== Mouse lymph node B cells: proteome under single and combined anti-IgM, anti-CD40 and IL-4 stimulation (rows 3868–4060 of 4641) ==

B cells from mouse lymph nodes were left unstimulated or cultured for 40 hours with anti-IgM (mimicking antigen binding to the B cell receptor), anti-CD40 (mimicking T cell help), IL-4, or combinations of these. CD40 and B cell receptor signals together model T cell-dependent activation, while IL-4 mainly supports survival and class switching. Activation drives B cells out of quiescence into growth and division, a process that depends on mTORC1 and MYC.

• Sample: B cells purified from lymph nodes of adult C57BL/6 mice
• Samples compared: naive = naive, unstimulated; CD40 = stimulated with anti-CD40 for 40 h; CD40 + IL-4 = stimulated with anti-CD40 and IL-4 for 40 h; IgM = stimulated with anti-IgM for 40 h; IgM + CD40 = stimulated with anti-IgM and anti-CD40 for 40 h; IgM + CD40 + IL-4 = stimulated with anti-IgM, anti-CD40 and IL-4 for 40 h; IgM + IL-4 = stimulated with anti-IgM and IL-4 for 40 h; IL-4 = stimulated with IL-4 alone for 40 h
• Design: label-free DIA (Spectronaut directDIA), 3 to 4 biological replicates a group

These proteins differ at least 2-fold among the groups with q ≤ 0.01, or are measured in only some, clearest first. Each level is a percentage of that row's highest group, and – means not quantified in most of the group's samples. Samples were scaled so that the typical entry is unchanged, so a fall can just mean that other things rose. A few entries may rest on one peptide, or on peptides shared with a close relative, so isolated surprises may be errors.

gene	name	naive	CD40	CD40 + IL-4	IgM	IgM + CD40	IgM + CD40 + IL-4	IgM + IL-4	IL-4
Mrpl15	Large ribosomal subunit protein uL15m	53	48	87	75	99	100	100	70
Relb	Transcription factor RelB	58	100	67	39	54	38	39	53
Kidins220	A0A1Y7Kinase D-interacting substrate 220	60	30	78	34	40	69	100	46
Ap4e1	AP-4 complex subunit epsilon-1	57	35	71	33	61	83	84	100
Gtf3c1	General transcription factor 3C polypeptide 1	100	51	49	47	50	53	50	43
Asnsd1	Asparagine synthetase domain-containing protein 1	25	38	100	50	65	82	92	69
Ppp3r1	Calcineurin subunit B type 1	66	66	74	76	67	50	46	100
Pttg1ip	Pituitary tumor-transforming gene 1 protein-interacting protein	53	66	56	50	38	47	47	100
Slc35b4	Nucleotide sugar transporter SLC35B4	64	100	36	–	–	26	–	52
Ep400	E1A-binding protein p400	100	59	56	87	86	66	48	62
Clk1	Dual specificity protein kinase CLK1	–	24	97	29	65	100	88	27
Lcmt1	A2Leucine carboxyl methyltransferase 1	47	47	61	82	80	93	100	55
Tnfaip8	Tumor necrosis factor alpha-induced protein 8	84	39	54	66	56	81	100	58
Ell	RNA polymerase II elongation factor ELL	38	47	100	86	82	88	93	76
Zswim8	Zinc finger SWIM domain-containing protein 8	50	36	79	61	50	38	63	100
Nmnat1	Nicotinamide/nicotinic acid mononucleotide adenylyltransferase 1	57	98	100	26	60	65	26	22
Dusp23	Dual specificity protein phosphatase 23	–	–	58	100	59	79	85	19
Mpv17l2	Mpv17-like protein 2	–	34	42	70	100	81	57	38
Adarb1	Double-stranded RNA-specific editase 1	–	–	–	28	–	45	100	–
Actg2	Actin, gamma-enteric smooth muscle	–	100	–	71	60	42	–	29
Mrpl10	Large ribosomal subunit protein uL10m	45	48	85	84	100	96	89	60
Ube2h	Ubiquitin-conjugating enzyme E2 H	100	89	56	67	55	50	50	72
Aste1	Single-strand DNA endonuclease ASTE1	–	–	40	–	70	98	100	20
Wdr41	WD repeat-containing protein 41	100	48	80	–	49	35	38	80
Ankrd54	Ankyrin repeat domain-containing protein 54	100	49	49	48	52	41	45	49
Tmco6	Transmembrane and coiled-coil domain-containing protein 6	45	65	69	66	84	91	100	41
Ndufaf6	NADH dehydrogenase (ubiquinone) complex I, assembly factor 6	42	15	65	72	100	97	65	40
Zfx	Zinc finger X-chromosomal protein	95	76	79	44	45	58	67	100
Cep68	Centrosomal protein of 68 kDa	100	50	74	29	43	45	61	59
B3GNT2	N-acetyllactosaminide beta-1,3-N-acetylglucosaminyltransferase 2	48	44	41	100	70	84	73	42
Rasal1	RasGAP-activating-like protein 1	33	62	43	100	70	56	83	61
Zscan21	Zinc finger and SCAN domain-containing protein 21	–	36	66	56	31	61	100	52
Rnf25	E3 ubiquitin-protein ligase RNF25	49	54	89	65	76	87	100	73
Ercc6	DNA excision repair protein ERCC-6	27	49	79	65	71	79	100	79
P01753	Ig heavy chain V region 186-1	–	–	85	–	–	44	47	100
Q8WUR0	Protein C19orf12 homolog	66	89	60	61	56	44	52	100
Maf1	Repressor of RNA polymerase III transcription MAF1 homolog	100	81	58	55	31	35	49	94
Hspa4l	Heat shock 70 kDa protein 4L	91	68	47	100	97	70	66	46
Nemp2	Nuclear envelope integral membrane protein 2	100	–	–	–	–	–	–	26
Pxdc1	PX domain-containing protein 1	100	16	34	20	19	41	49	25
Ogfr	Opioid growth factor receptor	36	80	83	79	100	85	69	64
Gpr143	G-protein coupled receptor 143	–	100	33	–	–	21	35	44
Ceacam2	Cell adhesion molecule CEACAM2	–	100	–	31	–	–	–	64
Ywhae	14-3-3 protein epsilon	50	84	78	97	100	95	82	71
Kdm8	Bifunctional peptidase and arginyl-hydroxylase JMJD5	16	–	50	25	100	95	64	27
Pgs1	CDP-diacylglycerol--glycerol-3-phosphate 3-phosphatidyltransferase, mitochondrial	100	47	58	57	72	53	35	41
Aar2	Protein AAR2 homolog	46	42	92	58	87	97	100	64
Hgh1	Protein HGH1 homolog	43	82	74	92	100	88	83	52
Nmnat3	Nicotinamide/nicotinic acid mononucleotide adenylyltransferase 3	99	–	49	34	100	77	85	58
Flad1	FAD synthase	100	98	49	60	56	52	52	68
Sdf2	Stromal cell-derived factor 2	100	59	44	37	28	26	30	71
Smcr8	Guanine nucleotide exchange protein SMCR8	39	51	79	57	100	96	95	56
Kat5	Histone acetyltransferase KAT5	86	53	92	34	46	57	69	100
Ralbp1	RalA-binding protein 1	42	78	85	35	48	80	93	100
Lrrc75a	Leucine-rich repeat-containing protein 75A	100	–	–	–	–	26	32	41
Dmac2	Distal membrane-arm assembly complex protein 2	41	56	94	63	57	67	83	100
Galnt2	Polypeptide N-acetylgalactosaminyltransferase 2	45	77	98	81	72	76	87	100
Vps8	Vacuolar protein sorting-associated protein 8 homolog	100	65	53	38	39	42	61	81
Rpp38	Ribonuclease P protein subunit p38	62	65	66	82	100	95	81	49
Rc3h1	Roquin-1	–	34	81	50	70	92	100	63
Tprn	Taperin	42	71	100	82	82	68	73	96
Usp38	Ubiquitin carboxyl-terminal hydrolase 38	48	66	96	67	76	91	100	91
Raet1d	Retinoic acid early-inducible protein 1-delta	–	–	25	–	–	85	100	–
Pdcd6	Programmed cell death protein 6	100	82	49	70	70	63	54	61
Tm9sf1	Transmembrane 9 superfamily member 1	39	61	100	79	71	72	90	98
B4galt5	Beta-1,4-galactosyltransferase 5	–	–	–	17	26	35	100	–
Tecr	Very-long-chain enoyl-CoA reductase	38	64	100	54	64	93	76	71
Surf2	Surfeit locus protein 2	46	44	84	68	100	71	65	42
Mterf3	Transcription termination factor 3, mitochondrial	34	–	32	83	89	100	74	19
Ep300	Histone acetyltransferase p300	47	55	75	57	40	51	62	100
Ank2	Ankyrin-2	–	100	37	92	82	57	40	52
Znf654	Zinc finger protein 654	24	36	74	72	91	100	86	33
Antkmt	Adenine nucleotide translocase lysine N-methyltransferase	–	42	90	83	78	92	100	63
Fbxw8	F-box/WD repeat-containing protein 8	–	–	33	28	76	62	100	–
Ccdc180	F6Coiled-coil domain containing 180	–	90	24	100	–	50	40	–
Tmem147	BOS complex subunit TMEM147	48	40	90	85	91	100	87	74
Mfsd5	Molybdate-anion transporter	83	87	95	56	65	25	61	100
Igkv6-17	Immunoglobulin kappa chain variable 6-17	84	100	70	71	57	43	45	97
Pusl1	tRNA pseudouridine synthase-like 1	40	35	86	39	100	99	83	48
Znf48	Zinc finger protein 48	65	33	100	24	23	39	34	68
Ado	2-aminoethanethiol dioxygenase	78	60	79	63	50	94	100	82
Mtco1	Cytochrome c oxidase subunit 1	53	100	43	63	53	46	35	56
Cmc1	COX assembly mitochondrial protein homolog	45	68	92	96	91	96	97	100
Coro1c	Coronin-1C	100	76	49	62	52	54	59	65
H6pd	GDH/6PGL endoplasmic bifunctional protein	96	69	100	32	56	84	60	83
Emc6	ER membrane protein complex subunit 6	46	67	92	82	77	91	100	79
Echdc1	Ethylmalonyl-CoA decarboxylase	43	45	75	72	96	100	90	55
Nbas	E9Neuroblastoma amplified sequence	88	42	100	54	56	74	73	72
Thap1	THAP domain-containing protein 1	100	–	–	–	27	20	–	–
Nptn	Neuroplastin	32	76	92	100	85	94	85	68
Sephs2	Selenide, water dikinase 2	100	80	44	26	31	61	64	56
Fdxacb1	Ferredoxin-fold anticodon-binding domain-containing protein 1 homolog	–	–	19	69	100	92	47	–
Fam169b	Protein FAM169B	69	100	78	71	66	45	49	71
St8sia6	Alpha-2,8-sialyltransferase 8F	–	–	33	48	100	34	43	–
Kmt2c	Histone-lysine N-methyltransferase 2C	58	18	64	26	37	44	100	43
Ears2	Nondiscriminating glutamyl-tRNA synthetase EARS2, mitochondrial	100	51	38	34	38	42	44	60
Snrnp27	U4/U6.U5 small nuclear ribonucleoprotein 27 kDa protein	100	70	50	65	70	62	49	52
Phlpp2	PH domain leucine-rich repeat-containing protein phosphatase 2	32	–	64	66	87	99	100	77
Cryzl2	Quinone oxidoreductase-like protein 2	100	78	39	43	46	46	48	78
Fbxo30	F-box only protein 30	–	–	26	36	27	72	100	51
Sapcd2	Suppressor APC domain-containing protein 2	–	–	29	28	52	78	100	–
Lmo2	Rhombotin-2	100	–	38	–	–	25	35	49
Ube2j1	Ubiquitin-conjugating enzyme E2 J1	47	84	78	100	87	92	82	80
Med10	Mediator of RNA polymerase II transcription subunit 10	–	–	65	67	100	89	61	44
Adprm	Manganese-dependent ADP-ribose/CDP-alcohol diphosphatase	80	33	73	37	35	32	49	100
Spop	Speckle-type POZ protein	–	–	34	16	100	51	61	–
Sinhcaf	SIN3-HDAC complex-associated factor	97	62	49	68	100	60	62	39
Pdcl	Phosducin-like protein	94	86	47	100	92	83	65	48
Zbp1	Z-DNA-binding protein 1	33	41	60	58	100	61	42	82
Atg16l1	Autophagy-related protein 16-1	57	74	59	47	44	47	60	100
Dnajb4	DnaJ homolog subfamily B member 4	100	75	40	47	51	42	42	48
Txndc15	Thioredoxin domain-containing protein 15	42	70	90	99	99	100	93	64
Aldoc	Fructose-bisphosphate aldolase C	36	54	56	68	100	90	60	38
Abcb6	ATP-binding cassette sub-family B member 6	–	24	55	97	62	100	73	39
Cep63	Centrosomal protein of 63 kDa	21	96	92	87	88	99	100	66
Slc38a9	Neutral amino acid transporter 9	–	100	29	48	29	17	18	61
Arl5a	ADP-ribosylation factor-like protein 5A	46	91	30	100	87	75	74	63
Ccdc134	Coiled-coil domain-containing protein 134	100	79	47	52	59	52	39	67
Slc39a10	Zinc transporter ZIP10	–	–	57	96	100	100	96	27
Atox1	Copper transport protein ATOX1	69	82	35	100	99	83	62	57
Unk	RING finger protein unkempt homolog	64	97	69	59	48	56	67	100
Slc9a6	Sodium/hydrogen exchanger 6	100	72	65	56	48	41	59	96
Stx7	Syntaxin-7	100	86	52	64	57	49	47	65
Trappc13	Trafficking protein particle complex subunit 13	100	60	61	50	47	47	54	90
Eif2b2	Translation initiation factor eIF2B subunit beta	44	58	56	69	100	82	62	46
Atp11a	Phospholipid-transporting ATPase IH	–	–	97	–	32	100	69	48
Whr1	Winged helix repair factor 1	100	70	58	38	42	49	37	83
Des	Desmin	100	98	46	44	46	40	28	26
Znf746	Zinc finger protein 746	100	63	61	29	52	49	44	93
Hook3	Protein Hook homolog 3	72	80	71	60	47	51	68	100
Actr10	Actin-related protein 10	100	72	51	53	49	50	46	52
Numb	Protein numb homolog	54	57	67	40	45	53	67	100
Saraf	Store-operated calcium entry-associated regulatory factor	–	–	23	–	–	100	57	79
Ints6l	Integrator complex subunit 6-like	–	–	–	–	–	90	100	26
Tpgs1	Tubulin polyglutamylase complex subunit 1	–	–	71	63	36	100	99	17
Csad	Cysteine sulfinic acid decarboxylase	100	26	32	35	24	34	60	63
Ccdc71	Coiled-coil domain-containing protein 71	100	39	42	20	28	35	54	49
Ndufa11	NADH dehydrogenase [ubiquinone] 1 alpha subcomplex subunit 11	100	61	55	49	44	45	53	75
Ctbs	Di-N-acetylchitobiase	–	–	24	–	–	100	69	–
Wdr53	WD repeat-containing protein 53	85	55	46	94	100	77	52	46
Mrpl51	Large ribosomal subunit protein mL51	79	49	60	92	100	85	75	44
Ptrh1	Probable peptidyl-tRNA hydrolase	–	–	56	28	27	100	89	28
Atxn7l3	Ataxin-7-like protein 3	27	46	95	60	65	73	88	100
Slc12a9	Solute carrier family 12 member 9	100	86	57	71	74	54	43	61
Cox6a1	Cytochrome c oxidase subunit 6A1, mitochondrial	–	43	70	28	29	39	60	100
Stx16	Syntaxin-16	100	80	46	34	46	34	41	59
Eif2ak4	eIF-2-alpha kinase GCN2	58	48	79	96	86	100	99	71
Erf	ETS domain-containing transcription factor ERF	–	–	–	30	–	78	100	–
Tada1	Transcriptional adapter 1	75	39	99	48	56	88	100	75
Eif2ak2	Interferon-induced, double-stranded RNA-activated protein kinase	42	52	100	57	83	76	67	76
Mob4	MOB-like protein phocein	100	83	52	56	51	45	52	83
Slc25a42	Mitochondrial coenzyme A transporter SLC25A42	100	–	41	–	–	27	46	–
Cks1b	Cyclin-dependent kinases regulatory subunit 1	–	–	80	22	21	46	100	26
Mnat1	CDK-activating kinase assembly factor MAT1	37	43	78	67	78	98	100	55
Dclre1c	Protein artemis	–	38	49	54	–	96	100	66
Tspan13	Tetraspanin-13	80	100	32	52	52	38	28	40
Mapkap1	Target of rapamycin complex 2 subunit MAPKAP1	100	41	68	36	43	45	73	64
Mettl4	N(6)-adenine-specific methyltransferase METTL4	–	–	92	22	46	87	100	73
Tatdn2	B7TatD DNase domain containing 2	51	39	100	70	91	86	95	74
Shoc2	Leucine-rich repeat protein SHOC-2	100	53	61	49	46	59	63	61
Yars2	Tyrosine--tRNA ligase, mitochondrial	38	48	88	76	92	100	89	50
Dnlz	DNL-type zinc finger protein	–	45	100	65	67	75	90	85
Phf10	PHD finger protein 10	52	49	66	74	89	100	83	51
Dlg1	Disks large homolog 1	46	74	78	100	82	99	98	67
Eno3	Beta-enolase	50	57	55	81	100	97	80	45
Pgm1	Phosphoglucomutase-1	66	43	73	50	89	100	94	43
Nol7	U3 small nucleolar RNA-associated protein NOL7	67	68	68	89	100	73	59	49
Sec61b	Protein transport protein Sec61 subunit beta	41	65	83	71	71	83	100	73
Trpv2	Transient receptor potential cation channel subfamily V member 2	69	61	57	60	38	52	53	100
Btbd2	E9BTB (POZ) domain containing 2	–	37	99	40	41	75	100	83
Gpr180	Integral membrane protein GPR180	72	77	100	43	38	33	71	86
P01647	Ig kappa chain V-V region HP 124E1	100	97	86	66	63	35	34	91
Pex10	Peroxisome biogenesis factor 10	–	–	59	67	83	63	100	45
Rnf138	E3 ubiquitin-protein ligase RNF138	–	24	80	40	21	88	100	43
Prkab1	5'-AMP-activated protein kinase subunit beta-1	72	100	56	69	56	48	39	73
Eif1ax	Eukaryotic translation initiation factor 1A, X-chromosomal	43	47	68	87	91	100	87	58
Alkbh5	RNA demethylase ALKBH5	89	35	93	41	61	82	100	64
Zcchc7	Zinc finger CCHC domain-containing protein 7	37	64	97	85	69	83	100	68
Lamtor4	Ragulator complex protein LAMTOR4	55	100	48	77	59	54	44	61
P01723	Ig lambda-1 chain V region	73	96	85	53	41	41	52	100
Fancd2	Fanconi anemia group D2 protein homolog	–	18	74	90	100	95	94	47
Map4k5	Mitogen-activated protein kinase kinase kinase kinase 5	27	68	67	90	100	87	96	64
Rtp4	Receptor-transporting protein 4	100	–	33	–	–	–	–	95
Cenpp	Centromere protein P	27	–	62	91	63	93	100	30
Gins1	DNA replication complex GINS protein PSF1	–	34	68	82	93	100	92	33
Hps3	BLOC-2 complex member HPS3	84	90	99	56	39	63	89	100
Taf9b	Transcription initiation factor TFIID subunit 9B	85	100	41	69	95	67	42	46
Adam10	Disintegrin and metalloproteinase domain-containing protein 10	46	69	69	81	56	84	100	86
Ankrd10	Ankyrin repeat domain-containing protein 10	85	58	51	100	93	52	71	43
Mafk	Transcription factor MafK	100	38	48	32	39	52	46	67
Pafah1b2	Platelet-activating factor acetylhydrolase IB subunit alpha2	100	86	47	63	64	50	37	42
Dynlrb1	Dynein light chain roadblock-type 1	37	53	52	85	90	100	76	38
Upf1	Regulator of nonsense transcripts 1	47	86	63	100	92	79	58	53